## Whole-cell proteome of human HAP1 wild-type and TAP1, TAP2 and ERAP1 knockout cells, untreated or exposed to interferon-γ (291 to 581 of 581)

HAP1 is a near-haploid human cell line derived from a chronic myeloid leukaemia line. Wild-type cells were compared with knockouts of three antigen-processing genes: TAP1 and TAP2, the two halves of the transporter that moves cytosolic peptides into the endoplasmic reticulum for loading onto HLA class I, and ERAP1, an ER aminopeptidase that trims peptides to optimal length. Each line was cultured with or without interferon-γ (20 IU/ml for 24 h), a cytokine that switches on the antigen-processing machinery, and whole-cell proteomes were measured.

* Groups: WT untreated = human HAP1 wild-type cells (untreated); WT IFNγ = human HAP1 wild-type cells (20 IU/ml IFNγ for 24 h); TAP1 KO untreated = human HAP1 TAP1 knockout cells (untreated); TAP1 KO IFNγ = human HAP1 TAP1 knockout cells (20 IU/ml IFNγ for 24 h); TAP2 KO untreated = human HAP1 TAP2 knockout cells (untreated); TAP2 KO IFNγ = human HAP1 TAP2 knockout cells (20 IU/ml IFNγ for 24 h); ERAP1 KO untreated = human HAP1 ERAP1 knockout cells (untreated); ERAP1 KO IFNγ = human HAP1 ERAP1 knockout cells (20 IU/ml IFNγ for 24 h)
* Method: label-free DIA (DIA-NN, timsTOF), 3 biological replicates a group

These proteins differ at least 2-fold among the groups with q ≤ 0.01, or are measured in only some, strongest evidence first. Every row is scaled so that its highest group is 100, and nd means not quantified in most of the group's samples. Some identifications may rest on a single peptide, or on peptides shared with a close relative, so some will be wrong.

symbol,name,WT untreated,WT IFNγ,TAP1 KO untreated,TAP1 KO IFNγ,TAP2 KO untreated,TAP2 KO IFNγ,ERAP1 KO untreated,ERAP1 KO IFNγ
COX7C,"Cytochrome c oxidase subunit 7C, mitochondrial",73,100,62,76,50,53,40,88
SLC9A7,Sodium/hydrogen exchanger 7,57,41,66,44,92,100,42,37
SMPD1,Sphingomyelin phosphodiesterase,90,84,100,100,41,39,nd,43
CBFB,Core-binding factor subunit beta,75,75,80,100,61,76,44,66
JAGN1,Protein jagunal homolog 1,70,69,60,100,51,64,43,87
UBE2D3,Ubiquitin-conjugating enzyme E2 D3,50,54,58,42,68,64,100,59
SLC35B1,Solute carrier family 35 member B1,43,28,41,35,97,50,100,44
SHQ1,Protein SHQ1 homolog,24,nd,31,nd,78,66,100,nd
OGFOD2,2-oxoglutarate and iron-dependent oxygenase domain-containing protein 2,34,nd,35,nd,62,nd,100,34
RLN1,Prorelaxin H1,nd,nd,27,nd,51,58,100,nd
CDCA4,Cell division cycle-associated protein 4,61,43,30,49,100,84,nd,66
RGS19,Regulator of G-protein signaling 19,31,nd,nd,nd,nd,nd,100,nd
COX6C,Cytochrome c oxidase subunit 6C,79,100,48,46,40,55,42,71
USP18,Ubl carboxyl-terminal hydrolase 18,50,100,49,76,67,95,63,80
CHRAC1,Chromatin accessibility complex protein 1,100,80,57,64,46,68,60,72
ANGPTL2,Angiopoietin-related protein 2,nd,nd,25,nd,98,100,46,32
AURKAIP1,Small ribosomal subunit protein mS38,80,100,57,73,51,43,39,76
TMED5,Transmembrane emp24 domain-containing protein 5,66,76,56,100,49,54,44,64
CTNNA2,Catenin alpha-2,69,30,54,41,79,68,100,47
DNAJA4,DnaJ homolog subfamily A member 4,83,nd,49,nd,74,100,93,38
CFAP74,Cilia- and flagella-associated protein 74,53,51,37,25,100,82,81,nd
TAF1A,TATA box-binding protein-associated factor RNA polymerase I subunit A,53,29,52,34,nd,nd,100,nd
DOC2A,Double C2-like domain-containing protein alpha,75,61,58,37,71,59,100,66
SPPL2A,Signal peptide peptidase-like 2A,66,49,77,49,100,88,87,75
UBL5,Ubiquitin-like protein 5,53,67,40,31,75,59,100,51
LAMTOR3,Ragulator complex protein LAMTOR3,100,32,57,51,57,38,49,30
MTHFS,5-formyltetrahydrofolate cyclo-ligase,54,47,46,100,43,50,42,61
RNF13,E3 ubiquitin-protein ligase RNF13,54,28,67,47,95,82,100,81
TRIM71,E3 ubiquitin-protein ligase TRIM71,93,99,100,81,43,71,66,76
SHISA2,Protein shisa-2 homolog,nd,nd,nd,nd,45,46,100,79
GON7,EKC/KEOPS complex subunit GON7,58,78,58,36,96,94,100,48
NLRP2,"NACHT, LRR and PYD domains-containing protein 2",64,51,nd,100,nd,nd,42,67
PCBP2,Poly(rC)-binding protein 2,65,53,55,100,40,53,45,67
DCBLD1,"Discoidin, CUB and LCCL domain-containing protein 1",46,40,64,100,77,63,80,48
EXOSC9,Exosome complex component RRP45,54,46,59,100,66,65,55,59
LDHAL6B,L-lactate dehydrogenase A-like 6B,nd,nd,100,nd,nd,nd,27,nd
TMEM219,Insulin-like growth factor-binding protein 3 receptor,nd,100,nd,nd,48,nd,68,27
PIPOX,Peroxisomal sarcosine oxidase,31,47,67,100,38,67,nd,nd
LZTS1,Leucine zipper putative tumor suppressor 1,79,94,62,58,nd,42,47,100
SARM1,NAD(+) hydrolase SARM1,80,70,100,91,60,67,71,50
RAB1A,Ras-related protein Rab-1A,52,57,72,44,89,72,100,56
MFAP3,Microfibril-associated glycoprotein 3,77,100,nd,33,67,nd,53,81
EBP,"3-beta-hydroxysteroid-Delta(8),Delta(7)-isomerase",93,59,92,42,82,100,67,45
RBP1,Retinol-binding protein 1,63,62,66,100,58,48,55,49
RNF121,E3 ubiquitin ligase RNF121,72,84,100,88,36,65,35,59
ANAPC13,Anaphase-promoting complex subunit 13,27,nd,nd,100,nd,nd,nd,nd
TMCO1,Calcium load-activated calcium channel,55,99,63,100,62,68,46,96
C1orf122,Uncharacterized protein C1orf122,61,60,49,100,36,49,38,58
PCBP3,Poly(rC)-binding protein 3,33,100,40,61,38,35,38,49
PTS,6-pyruvoyl tetrahydrobiopterin synthase,65,41,73,100,56,58,39,60
SNX24,Sorting nexin-24,70,37,84,52,72,65,100,66
TXNL4B,Thioredoxin-like protein 4B,63,55,69,39,100,76,85,54
TMEM41B,Transmembrane protein 41B,65,77,69,50,90,92,100,77
ITM2B,Integral membrane protein 2B,72,49,59,59,81,100,76,91
ADIPOR1,Adiponectin receptor protein 1,95,86,88,38,78,74,100,88
WASH3P/WASH2P,Putative WAS protein family homolog 3,91,67,72,46,73,83,100,63
KLF5,Krueppel-like factor 5,62,41,92,47,96,91,100,57
ARL6,ADP-ribosylation factor-like protein 6,70,62,78,46,86,84,100,75
MZT1,Mitotic-spindle organizing protein 1,59,75,80,39,62,100,79,80
CHD5,Chromodomain-helicase-DNA-binding protein 5,80,72,100,51,38,50,32,51
CCDC91,Coiled-coil domain-containing protein 91,89,82,74,100,34,60,71,77
EXOSC8,Exosome complex component RRP43,53,51,54,100,53,57,45,58
MAPRE3,Microtubule-associated protein RP/EB family member 3,68,76,100,79,80,75,78,46
TRMT11,tRNA (guanine(10)-N(2))-methyltransferase TRMT11,77,46,79,48,100,93,92,70
FAM200C,Protein FAM200C,46,39,44,29,64,49,100,72
RPL23,Large ribosomal subunit protein uL14,70,100,65,85,48,69,45,69
SLC38A9,Neutral amino acid transporter 9,51,44,68,43,100,85,84,55
OGFRL1,Opioid growth factor receptor-like protein 1,92,98,89,31,100,78,nd,nd
STK17B,Serine/threonine-protein kinase 17B,100,34,42,nd,nd,nd,nd,nd
ATP6V1F,V-type proton ATPase subunit F,62,40,32,100,35,48,43,56
CA8,Carbonic anhydrase-related protein,79,54,100,47,45,44,88,61
CDV3,Protein CDV3 homolog,66,52,51,100,43,58,54,81
MCOLN1,Mucolipin-1,75,49,66,44,89,100,94,71
GABARAP,Gamma-aminobutyric acid receptor-associated protein,100,87,81,48,63,79,84,94
ZNF770,Zinc finger protein 770,72,64,52,41,100,78,63,75
NDFIP2,NEDD4 family-interacting protein 2,48,72,31,54,100,83,84,87
FAM118A,Protein FAM118A,54,52,62,36,76,69,100,63
TMA7,Translation machinery-associated protein 7,82,100,67,60,54,97,39,75
HACD2,Very-long-chain (3R)-3-hydroxyacyl-CoA dehydratase 2,54,55,52,100,39,49,34,77
VPS26A,Vacuolar protein sorting-associated protein 26A,81,81,74,100,64,77,47,65
BTBD1,BTB/POZ domain-containing protein 1,47,41,41,100,70,48,87,34
EEF1AKMT1,EEF1A lysine methyltransferase 1,58,100,77,88,40,63,50,65
UBE2B,Ubiquitin-conjugating enzyme E2 B,68,73,73,48,85,79,100,82
NAP1L1,Nucleosome assembly protein 1-like 1,73,61,86,45,79,72,100,67
ARL6IP1,ADP-ribosylation factor-like protein 6-interacting protein 1,56,100,57,71,56,57,39,79
SLC35F2,Solute carrier family 35 member F2,79,44,70,100,68,75,88,79
TMEM242,Transmembrane protein 242,98,73,99,100,55,76,50,64
RPL26L1,Ribosomal protein uL24-like,75,100,65,75,48,65,49,75
MRPS18A,Large ribosomal subunit protein mL66,84,100,53,64,50,58,68,73
RNF126,E3 ubiquitin-protein ligase RNF126,45,90,58,100,61,74,57,79
NEK3,Serine/threonine-protein kinase Nek3,95,67,100,50,34,29,71,nd
DEGS1,Sphingolipid delta(4)-desaturase DES1,62,55,79,100,55,66,41,65
REXO2,"Oligoribonuclease, mitochondrial",85,85,66,100,61,64,48,81
RCAN3,Calcipressin-3,89,52,100,43,37,41,48,49
FKBP2,Peptidyl-prolyl cis-trans isomerase FKBP2,87,100,85,86,48,58,58,68
NDUFB4,NADH dehydrogenase [ubiquinone] 1 beta subcomplex subunit 4,100,95,58,62,44,67,50,78
CHCHD4,Mitochondrial intermembrane space import and assembly protein 40,64,57,55,100,40,49,51,75
COX5B,"Cytochrome c oxidase subunit 5B, mitochondrial",64,100,55,70,45,49,61,58
RALYL,RNA-binding Raly-like protein,100,nd,nd,77,nd,nd,nd,29
IFI16,Gamma-interferon-inducible protein 16,40,100,nd,51,nd,38,nd,46
H2BC11,Histone H2B type 1-J,100,43,91,nd,nd,39,91,nd
ELFN1,Protein ELFN1,52,40,59,nd,80,74,100,86
INPP1,Inositol polyphosphate 1-phosphatase,33,92,100,98,82,70,72,81
ALCAM,CD166 antigen,87,66,91,100,57,47,86,74
IFIH1,Interferon-induced helicase C domain-containing protein 1,nd,87,nd,81,47,100,nd,100
SEC61A2,Protein transport protein Sec61 subunit alpha isoform 2,55,58,58,62,58,49,100,39
MRPL43,Large ribosomal subunit protein mL43,81,100,59,73,46,67,51,71
STEAP2,Metalloreductase STEAP2,53,nd,100,nd,53,75,55,33
USP9Y,Ubiquitin carboxyl-terminal hydrolase 9Y,63,40,58,100,78,76,48,65
ADH7,All-trans-retinol dehydrogenase [NAD(+)] ADH7,nd,100,56,nd,40,52,35,83
UQCR10,Cytochrome b-c1 complex subunit 9,74,63,61,100,46,69,58,64
FKBP14,Peptidyl-prolyl cis-trans isomerase FKBP14,99,91,75,46,77,71,100,84
ARL4C,ADP-ribosylation factor-like protein 4C,100,nd,83,79,nd,nd,45,61
FAHD1,"Oxaloacetate tautomerase FAHD1, mitochondrial",56,63,61,100,57,62,48,60
TTC7A,Tetratricopeptide repeat protein 7A,71,64,65,100,41,56,49,54
SLC25A35,Solute carrier family 25 member 35,71,35,100,66,88,65,94,48
COPRS,Coordinator of PRMT5 and differentiation stimulator,61,50,62,100,42,53,45,69
MRPL51,Large ribosomal subunit protein mL51,90,95,71,100,47,52,76,59
COMMD4,COMM domain-containing protein 4,60,39,55,100,45,56,52,71
CTNNBIP1,Beta-catenin-interacting protein 1,100,83,87,93,82,80,70,42
ZNF616,Zinc finger protein 616,98,100,70,94,43,57,62,68
CEP20,Centrosomal protein 20,100,82,55,59,37,59,59,61
MAP3K21,Mitogen-activated protein kinase kinase kinase 21,69,35,96,nd,78,81,97,100
NDUFB8,"NADH dehydrogenase [ubiquinone] 1 beta subcomplex subunit 8, mitochondrial",100,98,72,72,49,71,71,82
MRPL57,Large ribosomal subunit protein mL63,100,92,51,69,49,67,62,71
PREX1,"Phosphatidylinositol 3,4,5-trisphosphate-dependent Rac exchanger 1 protein",37,nd,100,nd,78,77,80,63
CD99L2,CD99 antigen-like protein 2,100,82,61,100,49,66,54,59
PPM1D,Protein phosphatase 1D,62,45,56,62,100,82,100,61
FAM161A,Protein FAM161A,96,67,100,54,52,57,52,43
RPS29,Small ribosomal subunit protein uS14,77,100,83,43,73,80,78,81
ULK1,Serine/threonine-protein kinase ULK1,49,47,69,41,81,88,100,63
ELP5,Elongator complex protein 5,77,55,93,35,100,84,97,92
MRPL34,Large ribosomal subunit protein bL34m,77,100,57,90,49,69,67,78
FUNDC2,FUN14 domain-containing protein 2,70,70,62,100,50,64,42,54
LAMP1,Lysosome-associated membrane glycoprotein 1,69,71,64,100,52,66,45,89
TMOD1,Tropomodulin-1,70,73,95,100,nd,35,44,35
FANCF,Fanconi anemia group F protein,100,nd,64,45,55,52,63,49
POLR3G,DNA-directed RNA polymerase III subunit RPC7,64,48,51,100,38,43,46,61
FBXO2,F-box only protein 2,55,49,86,100,60,60,62,63
COL5A2,Collagen alpha-2(V) chain,60,33,100,75,nd,nd,69,nd
MKRN1,E3 ubiquitin-protein ligase makorin-1,40,42,43,100,33,36,37,34
MRPL12,Large ribosomal subunit protein bL12m,91,100,70,80,56,75,48,88
LPCAT2,Lysophosphatidylcholine acyltransferase 2,35,50,100,71,58,60,74,58
PSMB8,Proteasome subunit beta type-8,nd,88,nd,45,100,87,nd,86
ELOVL5,Very long chain fatty acid elongase 5,48,44,36,100,46,56,37,74
RBM47,RNA-binding protein 47,nd,37,63,100,50,65,58,61
TUSC2,Tumor suppressor candidate 2,98,90,88,100,43,58,57,82
OTX2,Homeobox protein OTX2,56,75,76,100,44,54,56,72
PRAMEF15/PRAMEF9,PRAME family member 15,39,53,58,nd,97,70,100,60
ZC2HC1A,Zinc finger C2HC domain-containing protein 1A,77,100,100,44,93,99,87,74
RAB33A,Ras-related protein Rab-33A,nd,nd,33,nd,100,63,77,36
BFAR,Bifunctional apoptosis regulator,100,36,nd,nd,nd,nd,nd,nd
FKBP11,Peptidyl-prolyl cis-trans isomerase FKBP11,50,53,49,86,52,50,100,69
CA5B,"Carbonic anhydrase 5B, mitochondrial",58,65,100,82,50,56,63,57
TRIM16,Tripartite motif-containing protein 16,87,nd,100,67,nd,nd,61,41
LPCAT3,Lysophospholipid acyltransferase 5,35,37,37,100,45,43,38,45
ATP5F1C,"ATP synthase F(1) complex subunit gamma, mitochondrial",85,99,80,100,56,75,50,89
PAK3,Serine/threonine-protein kinase PAK 3,37,57,68,48,86,100,69,73
TMEM164,Transmembrane protein 164,50,75,35,100,64,84,54,74
MRPL18,Large ribosomal subunit protein uL18m,94,95,61,100,59,68,50,75
SYVN1,E3 ubiquitin-protein ligase synoviolin,62,78,83,100,45,74,55,73
SLC25A17,Peroxisomal membrane protein PMP34,67,60,69,100,55,67,49,66
CRIP2,Cysteine-rich protein 2,65,52,90,52,52,46,100,70
AAGAB,Alpha- and gamma-adaptin-binding protein p34,58,44,63,49,71,57,100,52
JARID2,Protein Jumonji,78,90,84,100,54,77,39,56
SUMO2,Small ubiquitin-related modifier 2,52,65,68,100,52,53,64,41
RBM18,Probable RNA-binding protein 18,84,83,100,42,80,52,82,99
CISD2,CDGSH iron-sulfur domain-containing protein 2,66,78,67,100,65,72,46,62
SUMO1,Small ubiquitin-related modifier 1,91,87,72,100,46,55,43,83
SLC25A28,Mitoferrin-2,100,63,51,43,42,54,54,39
CYB5R3,NADH-cytochrome b5 reductase 3,53,45,53,100,56,54,48,55
TPST1,Protein-tyrosine sulfotransferase 1,57,75,51,48,77,97,100,75
YIPF5,Protein YIPF5,100,86,97,86,49,64,57,66
BCHE,Cholinesterase,100,84,nd,nd,58,45,87,67
DPP10,Inactive dipeptidyl peptidase 10,72,80,43,66,100,96,84,92
ZER1,Protein zer-1 homolog,69,46,72,83,100,82,75,60
GEMIN7,Gem-associated protein 7,99,67,73,47,100,89,95,66
SYT2,Synaptotagmin-2,72,nd,99,87,41,nd,100,97
BMPR2,Bone morphogenetic protein receptor type-2,80,65,nd,40,94,100,92,64
CENPO,Centromere protein O,60,45,75,42,83,74,100,68
NAB2,NGFI-A-binding protein 2,100,78,71,49,74,72,71,93
TDG,G/T mismatch-specific thymine DNA glycosylase,100,84,79,99,nd,56,46,51
FAM174B,Membrane protein FAM174B,nd,nd,57,nd,44,51,100,40
NUDT4B,Diphosphoinositol polyphosphate phosphohydrolase NUDT4B,48,44,57,100,52,55,52,55
TMEM192,Transmembrane protein 192,84,79,75,100,62,71,49,80
TCF7,Transcription factor 7,100,61,67,40,37,59,42,61
PCMTD2,Protein-L-isoaspartate O-methyltransferase domain-containing protein 2,76,47,82,75,83,96,100,85
CANX,Calnexin,56,47,46,100,45,53,48,66
FBXL17,F-box/LRR-repeat protein 17,37,50,nd,69,61,70,66,100
SRXN1,Sulfiredoxin-1,64,48,50,100,53,53,65,72
SLC38A1,Sodium-coupled neutral amino acid symporter 1,61,61,50,100,60,61,39,77
PNISR,Arginine/serine-rich protein PNISR,75,78,70,100,65,56,73,49
SLC7A11,Cystine/glutamate transporter,59,40,97,68,79,78,100,82
RAD51AP1,RAD51-associated protein 1,100,94,80,81,46,70,69,92
SH2D5,SH2 domain-containing protein 5,66,68,58,39,78,73,100,63
PLP2,Proteolipid protein 2,74,100,64,62,75,74,46,68
SYNGR2,Synaptogyrin-2,54,57,48,100,50,54,48,66
TNFAIP8L1,Tumor necrosis factor alpha-induced protein 8-like protein 1,51,64,57,100,46,62,66,84
NAP1L5,Nucleosome assembly protein 1-like 5,86,100,73,80,47,60,60,62
SYPL1,Synaptophysin-like protein 1,57,50,49,100,65,63,47,55
POLE4,DNA polymerase epsilon subunit 4,90,100,76,75,68,79,38,70
ZRANB2,Zinc finger Ran-binding domain-containing protein 2,69,73,48,100,50,59,50,85
SHROOM3,Protein Shroom3,99,nd,100,nd,nd,41,nd,nd
DGKQ,Diacylglycerol kinase theta,60,52,78,37,95,89,100,65
CNOT9,CCR4-NOT transcription complex subunit 9,93,89,63,100,56,73,47,74
LINGO1,Leucine-rich repeat and immunoglobulin-like domain-containing nogo receptor-interacting protein 1,74,50,100,63,48,65,55,65
WIPF1,WAS/WASL-interacting protein family member 1,85,65,100,87,60,65,92,43
RPL27A,Large ribosomal subunit protein uL15,78,82,61,100,67,72,47,77
RBMS2,"RNA-binding motif, single-stranded-interacting protein 2",100,62,96,97,50,73,65,66
EVI5L,EVI5-like protein,100,75,93,74,81,76,78,44
S100A14,Protein S100-A14,nd,91,97,43,100,78,89,nd
EXD2,Exonuclease 3'-5' domain-containing protein 2,72,46,100,55,82,82,98,65
ZUP1,Zinc finger-containing ubiquitin peptidase 1,64,58,88,49,82,70,100,72
HABP4,Intracellular hyaluronan-binding protein 4,66,63,82,49,98,91,100,69
ATP5MJ,"ATP synthase F(0) complex subunit j, mitochondrial",100,89,58,71,51,68,39,66
TFAP2A,Transcription factor AP-2-alpha,80,100,nd,nd,nd,38,46,57
C1QL4,Complement C1q-like protein 4,100,62,54,49,65,63,57,50
NUDT4,Diphosphoinositol polyphosphate phosphohydrolase 2,55,54,100,49,86,81,100,69
SOX21,Transcription factor SOX-21,57,96,73,100,39,51,48,92
SLC25A23,Mitochondrial adenyl nucleotide antiporter SLC25A23,nd,nd,41,nd,48,45,100,nd
PPA1,Inorganic pyrophosphatase,62,48,58,100,62,66,54,70
CHMP1B,Charged multivesicular body protein 1b,71,73,79,100,65,72,50,82
SESN3,Sestrin-3,65,77,82,100,81,97,nd,41
NDUFA11,NADH dehydrogenase [ubiquinone] 1 alpha subcomplex subunit 11,78,50,70,54,100,74,78,56
KBTBD7,Kelch repeat and BTB domain-containing protein 7,81,74,100,82,nd,53,nd,44
FAM168B,Myelin-associated neurite-outgrowth inhibitor,100,96,89,89,47,74,nd,nd
MUTYH,Adenine DNA glycosylase,81,72,78,100,68,66,47,77
RHBDF2,Inactive rhomboid protein 2,75,76,85,64,100,91,69,47
OSTF1,Osteoclast-stimulating factor 1,61,49,100,77,81,81,96,63
CNPY4,Protein canopy homolog 4,69,78,63,100,62,87,49,69
APOBEC3F,DNA dC->dU-editing enzyme APOBEC-3F,nd,53,73,100,44,97,58,62
SLC7A6,Y+L amino acid transporter 2,63,77,63,47,92,100,97,58
FGFR4,Fibroblast growth factor receptor 4,83,70,84,49,100,69,92,59
PIP4P2,"Type 2 phosphatidylinositol 4,5-bisphosphate 4-phosphatase",60,66,66,67,100,67,85,49
SLC2A5,"Solute carrier family 2, facilitated glucose transporter member 5",nd,43,nd,100,41,66,nd,62
PRAME,Melanoma antigen preferentially expressed in tumors,100,45,nd,46,nd,nd,nd,nd
SCD5,Stearoyl-CoA desaturase 5,53,45,57,49,55,56,100,62
ARSB,Arylsulfatase B,91,70,86,59,100,74,68,48
YIPF4,Protein YIPF4,54,57,50,59,52,45,100,59
LMBR1,Limb region 1 protein homolog,67,43,83,87,100,70,91,89
LTBP3,Latent-transforming growth factor beta-binding protein 3,92,92,85,46,89,nd,100,95
MYRIP,Rab effector MyRIP,45,nd,65,nd,69,75,100,66
ZDHHC17,Palmitoyltransferase ZDHHC17,78,50,75,64,100,83,87,84
ZNF483,Zinc finger protein 483,88,65,97,78,59,42,100,79
ZNF131,Zinc finger protein 131,87,43,91,54,100,83,100,83
CDC42BPG,Serine/threonine-protein kinase MRCK gamma,57,47,92,85,64,52,100,72
RETREG3,Reticulophagy regulator 3,61,57,57,100,47,56,46,50
CMC4,Cx9C motif-containing protein 4,71,100,49,54,49,69,61,49
ARHGEF6,Rho guanine nucleotide exchange factor 6,83,74,100,70,88,79,91,50
SLC29A3,Equilibrative nucleoside transporter 3,43,47,72,74,100,82,84,72
MDP1,Magnesium-dependent phosphatase 1,66,71,65,100,52,64,50,42
SLC43A1,Large neutral amino acids transporter small subunit 3,98,81,88,43,100,89,99,73
ODC1,Ornithine decarboxylase,78,42,59,92,77,54,55,100
CDK16,Cyclin-dependent kinase 16,79,51,82,46,77,70,100,73
TMEM128,Transmembrane protein 128,63,51,73,50,69,75,68,100
SLC67A1,Solute carrier family 67 member A1,49,nd,100,86,66,74,76,77
ALYREF,THO complex subunit 4,58,46,49,100,44,50,50,64
EFCAB14,EF-hand calcium-binding domain-containing protein 14,44,100,91,nd,62,66,73,47
MCF2L,Guanine nucleotide exchange factor DBS,100,65,93,82,100,80,84,45
BRI3,Membrane protein BRI3,48,93,49,87,59,100,73,80
DENND1B,DENN domain-containing protein 1B,47,54,75,56,100,70,96,85
TMEM175,Endosomal/lysosomal proton channel TMEM175,61,59,nd,77,91,83,100,49
MRPS14,Small ribosomal subunit protein uS14m,59,100,50,63,49,50,61,95
INPP5E,Phosphatidylinositol polyphosphate 5-phosphatase type IV,48,77,69,68,87,100,97,81
SMIM12,Small integral membrane protein 12,56,46,80,100,75,81,89,68
ALDH1A3,Retinaldehyde dehydrogenase 3,65,61,88,100,nd,46,50,71
PPP1R37,Protein phosphatase 1 regulatory subunit 37,100,47,91,78,82,91,85,78
GPR89A/GPR89B,Golgi pH regulator A,73,65,61,100,53,56,47,78
LSM12,Protein LSM12,83,58,100,81,56,82,46,90
CSNK1G2,Casein kinase I isoform gamma-2,80,88,74,44,73,69,100,70
POFUT2,GDP-fucose protein O-fucosyltransferase 2,58,56,65,52,79,88,100,50
ZCCHC10,Zinc finger CCHC domain-containing protein 10,100,87,97,74,49,89,51,61
KCTD18,BTB/POZ domain-containing protein KCTD18,68,74,91,84,93,75,100,50
TNFAIP2,Tumor necrosis factor alpha-induced protein 2,97,71,71,49,100,94,93,72
FAU,Ubiquitin-like FUBI-ribosomal protein eS30 fusion protein,57,100,80,57,46,54,49,62
FXYD6,FXYD domain-containing ion transport regulator 6,nd,nd,81,100,57,49,54,48
SLC25A38,Mitochondrial glycine transporter,54,nd,81,88,100,47,82,49
MCEE,"Methylmalonyl-CoA epimerase, mitochondrial",87,100,94,46,90,79,77,92
HVCN1,Voltage-gated hydrogen channel 1,65,62,100,66,50,51,88,56
SLC2A6,"Solute carrier family 2, facilitated glucose transporter member 6",61,47,72,48,100,79,100,69
METAP1D,"Methionine aminopeptidase 1D, mitochondrial",65,82,75,56,62,72,100,49
CHMP5,Charged multivesicular body protein 5,66,46,75,60,68,93,100,74
GABPB2,GA-binding protein subunit beta-2,55,48,64,nd,100,71,97,nd
NFKBIB,NF-kappa-B inhibitor beta,87,57,54,100,49,48,50,83
PEX26,Peroxisome assembly protein 26,78,50,91,71,94,86,100,91
CUEDC2,CUE domain-containing protein 2,68,49,66,100,65,71,64,82
XYLT2,Xylosyltransferase 2,68,49,83,50,92,94,100,79
BTN3A2,Butyrophilin subfamily 3 member A2,nd,91,nd,86,48,100,54,69
GREB1L,GREB1-like protein,71,92,86,75,100,79,85,50
ALG10/ALG10B,"Dol-P-Glc:Glc(2)Man(9)GlcNAc(2)-PP-Dol alpha-1,2-glucosyltransferase",59,49,69,100,73,73,73,62
TPPP,Tubulin polymerization-promoting protein,100,87,58,67,nd,nd,nd,50